## Secretome of immortalized human Duchenne muscular dystrophy myotubes after SETDB1 knockdown and TGF-beta1 exposure

Immortalized myoblasts from a Duchenne muscular dystrophy patient were differentiated into myotubes in serum-free medium, transfected with control or SETDB1 siRNA, and given a 5-hour pulse of TGF-beta1 or left untreated. After the cells were washed, fresh medium was conditioned for three days and its secreted proteins were analysed. TGF-beta signalling drives extracellular matrix deposition and fibrosis in dystrophic muscle. SETDB1 is a histone H3K9 methyltransferase that had previously been found to sustain the TGF-beta fibrotic response in these cells.

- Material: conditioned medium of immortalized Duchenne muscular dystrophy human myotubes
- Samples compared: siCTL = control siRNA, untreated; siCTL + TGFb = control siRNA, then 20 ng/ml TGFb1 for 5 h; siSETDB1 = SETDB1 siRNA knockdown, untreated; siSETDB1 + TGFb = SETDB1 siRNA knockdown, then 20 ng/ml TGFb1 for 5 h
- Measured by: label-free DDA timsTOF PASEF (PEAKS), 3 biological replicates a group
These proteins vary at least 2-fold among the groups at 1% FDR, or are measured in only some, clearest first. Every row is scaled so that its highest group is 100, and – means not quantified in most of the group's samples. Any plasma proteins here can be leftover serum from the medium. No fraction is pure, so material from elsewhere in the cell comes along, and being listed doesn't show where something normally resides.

gene	name	siCTL	siCTL + TGFb	siSETDB1	siSETDB1 + TGFb
SERPINE1	Plasminogen activator inhibitor 1	6	100	4	70
CLU	Clusterin	5	100	4	62
LIF	Leukemia inhibitory factor	5	96	5	100
LTBP1	Latent-transforming growth factor beta-binding protein 1	6	100	5	58
SERPINE2	Glia-derived nexin	4	69	6	100
DLL1	Delta-like protein 1	100	8	68	6
CCN2	CCN family member 2	10	85	8	100
BGN	Biglycan	9	75	8	100
CPA4	Carboxypeptidase A4	6	71	6	100
COL4A2	Collagen alpha-2(IV) chain	8	98	11	100
TIMP3	Metalloproteinase inhibitor 3	7	100	12	82
COL12A1	Collagen alpha-1(XII) chain	13	100	14	79
INHBA	Inhibin beta A chain	10	100	11	72
CARNS1	Carnosine synthase 1	13	94	7	100
COL4A5	Collagen alpha-5(IV) chain	11	100	10	82
IGFBP7	Insulin-like growth factor-binding protein 7	16	100	18	97
PLXDC2	Plexin domain-containing protein 2	6	100	8	57
LFNG	Beta-1,3-N-acetylglucosaminyltransferase lunatic fringe	7	100	8	61
LOX	Protein-lysine 6-oxidase	11	100	10	96
MXRA5	Matrix-remodeling-associated protein 5	21	100	12	83
POSTN	Periostin	15	100	18	96
TNFAIP6	Tumor necrosis factor-inducible gene 6 protein	9	100	6	46
IGFBP3	Insulin-like growth factor-binding protein 3	26	100	12	75
COL5A1	Collagen alpha-1(V) chain	18	100	19	89
TGFBI	Transforming growth factor-beta-induced protein ig-h3	12	90	12	100
PRSS23	Serine protease 23	13	100	10	45
FBN1	Fibrillin-1	18	100	25	80
VEGFC	Vascular endothelial growth factor C	10	60	12	100
FBN2	Fibrillin-2	9	54	19	100
IGFBP5	Insulin-like growth factor-binding protein 5	19	100	16	57
ST8SIA2	Alpha-2,8-sialyltransferase 8B	100	53	43	13
ANTXR1	Anthrax toxin receptor 1	13	100	15	54
RNASE4	Ribonuclease 4	25	100	11	89
VEGFA	Vascular endothelial growth factor A, long form	14	100	14	83
SEMA7A	Semaphorin-7A	16	100	16	78
FSTL3	Follistatin-related protein 3	21	100	19	72
PLAU	Urokinase-type plasminogen activator	19	87	24	100
LTBP2	Latent-transforming growth factor beta-binding protein 2	17	100	12	66
SECTM1	Secreted and transmembrane protein 1	60	13	100	18
SUMF1	Formylglycine-generating enzyme	5	78	5	100
COL15A1	Collagen alpha-1(XV) chain	27	100	17	45
PXDN	Peroxidasin homolog	15	57	32	100
NTM	Neurotrimin	26	100	11	24
ISLR	Immunoglobulin superfamily containing leucine-rich repeat protein	25	100	19	57
ADAM12	Disintegrin and metalloproteinase domain-containing protein 12	14	100	25	99
CST6	Cystatin-M	19	100	10	43
ADAMTS7	A disintegrin and metalloproteinase with thrombospondin motifs 7	19	100	22	78
GALNT16	Polypeptide N-acetylgalactosaminyltransferase 16	20	100	16	73
TSPAN9	Tetraspanin-9	100	31	56	14
YJ005	Uncharacterized protein FLJ45252	16	91	17	100
CTHRC1	Collagen triple helix repeat-containing protein 1	22	100	25	86
IL11	Interleukin-11	8	100	7	24
IL1RAP	Interleukin-1 receptor accessory protein	20	100	21	56
NRG1	Pro-neuregulin-1, membrane-bound isoform	17	100	16	67
B4GALT1	Beta-1,4-galactosyltransferase 1	25	98	30	100
SSC5D	Soluble scavenger receptor cysteine-rich domain-containing protein SSC5D	22	100	20	44
ELN	Elastin	14	75	21	100
ANGPTL7	Angiopoietin-related protein 7	14	100	12	56
PABPC3	Polyadenylate-binding protein 3	21	100	18	43
TIMP1	Metalloproteinase inhibitor 1	28	100	25	59
RBP1	Retinol-binding protein 1	16	49	16	100
CXCL12	Stromal cell-derived factor 1	17	100	20	94
ITGBL1	Integrin beta-like protein 1	32	100	20	52
CEMIP	Cell migration-inducing and hyaluronan-binding protein	42	100	23	64
IGFBP1	Insulin-like growth factor-binding protein 1	20	100	11	48
MMP1	Interstitial collagenase	24	100	17	33
ADAM10	Disintegrin and metalloproteinase domain-containing protein 10	86	100	25	30
ERAP2	Endoplasmic reticulum aminopeptidase 2	17	100	24	77
COMP	Cartilage oligomeric matrix protein	10	100	15	36
MMP2	72 kDa type IV collagenase	28	100	22	74
MFAP2	Microfibrillar-associated protein 2	12	100	50	95
CFB	Complement factor B	14	100	22	36
SFRP4	Secreted frizzled-related protein 4	17	38	61	100
TNFRSF12A	Tumor necrosis factor receptor superfamily member 12A	28	97	43	100
H1-2	Histone H1.2	84	71	100	15
VCAN	Versican core protein	32	100	26	63
EXT1	Exostosin-1	17	74	24	100
VASN	Vasorin	27	100	25	68
CHID1	Chitinase domain-containing protein 1	25	100	52	81
GREM1	Gremlin-1	19	72	20	100
AMIGO2	Amphoterin-induced protein 2	100	94	17	99
CRELD2	Protein disulfide isomerase CRELD2	20	100	20	100
GALNT10	Polypeptide N-acetylgalactosaminyltransferase 10	23	100	34	96
FN1	Fibronectin	30	100	29	62
COL5A2	Collagen alpha-2(V) chain	30	100	33	73
CTSH	Pro-cathepsin H	100	48	35	25
C1QTNF5	Complement C1q tumor necrosis factor-related protein 5	25	100	23	68
MEGF10	Multiple epidermal growth factor-like domains protein 10	100	34	70	24
METRNL	Meteorin-like protein	23	100	20	51
GAS6	Growth arrest-specific protein 6	41	100	21	46
GNPTG	N-acetylglucosamine-1-phosphotransferase subunit gamma	31	100	21	77
EFNA5	Ephrin-A5	68	27	100	22
FKBP14	Peptidyl-prolyl cis-trans isomerase FKBP14	23	32	41	100
LUM	Lumican	32	100	28	64
THBS2	Thrombospondin-2	46	100	24	39
STAU1	Double-stranded RNA-binding protein Staufen homolog 1	18	54	32	100
SRGN	Serglycin	36	98	26	100
CHST11	Carbohydrate sulfotransferase 11	–	80	23	100
COL1A1	Collagen alpha-1(I) chain	33	100	31	56
MAN1A1	Mannosyl-oligosaccharide 1,2-alpha-mannosidase IA	30	100	23	36
MEGF6	Multiple epidermal growth factor-like domains protein 6	–	100	–	17
COL2A1	Collagen alpha-1(II) chain	27	100	36	55
MUSK	Muscle, skeletal receptor tyrosine-protein kinase	93	28	100	36
PDGFRB	Platelet-derived growth factor receptor beta	29	100	34	96
SEMA3C	Semaphorin-3C	36	93	41	100
PTPRS	Receptor-type tyrosine-protein phosphatase S	100	53	58	22
ADAM19	Disintegrin and metalloproteinase domain-containing protein 19	23	60	51	100
GFRA1	GDNF family receptor alpha-1	33	87	33	100
COL1A2	Collagen alpha-2(I) chain	36	100	35	63
MMP11	Stromelysin-3	23	100	46	87
RPL7A	Large ribosomal subunit protein eL8	78	24	100	29
MMP10	Stromelysin-2	20	100	–	49
EMILIN1	EMILIN-1	30	100	30	42
QSOX1	Sulfhydryl oxidase 1	40	100	45	96
BMP1	Bone morphogenetic protein 1	34	100	40	89
PDLIM5	PDZ and LIM domain protein 5	40	100	36	56
SDC4	Syndecan-4	100	26	92	29
LAMB2	Laminin subunit beta-2	49	79	29	100
CTSC	Dipeptidyl peptidase 1	95	33	100	46
DYNC1I2	Cytoplasmic dynein 1 intermediate chain 2	45	100	33	59
DCBLD1	Discoidin, CUB and LCCL domain-containing protein 1	25	52	28	100
MFGE8	Lactadherin	24	66	73	100
VAMP5	Vesicle-associated membrane protein 5	100	46	53	26
FSTL1	Follistatin-related protein 1	38	97	58	100
IGFBP4	Insulin-like growth factor-binding protein 4	53	100	36	60
LMCD1	LIM and cysteine-rich domains protein 1	31	52	26	100
CHI3L1	Chitinase-3-like protein 1	49	100	33	80
RPL27A	Large ribosomal subunit protein uL15	95	30	100	30
HSPA13	Heat shock 70 kDa protein 13	38	100	45	87
GPC4	Glypican-4	100	30	34	30
GASK1B	Golgi-associated kinase 1B	27	100	31	71
ADAMTS4	A disintegrin and metalloproteinase with thrombospondin motifs 4	30	100	49	56
ECM1	Extracellular matrix protein 1	40	100	36	60
OLFML2A	Olfactomedin-like protein 2A	100	46	80	35
RECK	Reversion-inducing cysteine-rich protein with Kazal motifs	29	100	36	92
COL6A2	Collagen alpha-2(VI) chain	47	100	39	67
PDGFC	Platelet-derived growth factor C	31	92	42	100
CLSTN1	Calsyntenin-1	39	100	41	85
NENF	Neudesin	100	83	44	33
BCAP31	B-cell receptor-associated protein 31	41	100	34	55
ADAM9	Disintegrin and metalloproteinase domain-containing protein 9	38	100	37	79
GPC1	Glypican-1	100	54	78	36
ERAP1	Endoplasmic reticulum aminopeptidase 1	36	70	45	100
RPS8	Small ribosomal subunit protein eS8	90	35	100	55
AXL	Tyrosine-protein kinase receptor UFO	43	81	58	100
GART	Trifunctional purine biosynthetic protein adenosine-3	45	89	37	100
LAMP2	Lysosome-associated membrane glycoprotein 2	52	100	41	72
DYNLL1	Dynein light chain 1, cytoplasmic	100	90	53	40
GLA	Alpha-galactosidase A	38	100	48	91
COMMD6	COMM domain-containing protein 6	100	37	77	64
TGFB2	Transforming growth factor beta-2 proprotein	37	100	38	87
NUCB2	Nucleobindin-2	43	78	59	100
LAMA5	Laminin subunit alpha-5	100	51	50	37
RPL3	Large ribosomal subunit protein uL3	37	100	41	62
BASP1	Brain acid soluble protein 1	42	88	54	100
TWSG1	Twisted gastrulation protein homolog 1	38	61	61	100
RNH1	Ribonuclease inhibitor	100	50	74	44
PSMC3	26S proteasome regulatory subunit 6A	53	100	49	86
NEXN	Nexilin	100	95	72	42
GALNT5	Polypeptide N-acetylgalactosaminyltransferase 5	42	100	46	70
PLAT	Tissue-type plasminogen activator	43	91	74	100
CCDC80	Coiled-coil domain-containing protein 80	42	100	40	82
FMOD	Fibromodulin	74	100	56	41
NPNT	Nephronectin	43	46	100	76
TPP1	Tripeptidyl-peptidase 1	44	85	53	100
ACBD3	Golgi resident protein GCP60	46	100	53	96
ATP6AP1	V-type proton ATPase subunit S1	49	92	82	100
SPARC	SPARC	52	100	49	80

Classic TGF-beta targets and matrix proteins are highest in media from TGF-beta-treated myotubes: PAI-1 (SERPINE1), CCN2, LTBP1, collagens IV, V and XII, fibrillins, lysyl oxidase, periostin and TGFBI. SETDB1 knockdown blunts part of this response, including SERPINE1, clusterin, LTBP1, TNFAIP6 and PRSS23. Other induced factors such as LIF, SERPINE2, CCN2, biglycan, VEGFC and fibrillin-2 are as high or higher with the knockdown. All conditions come from a single patient-derived myoblast line.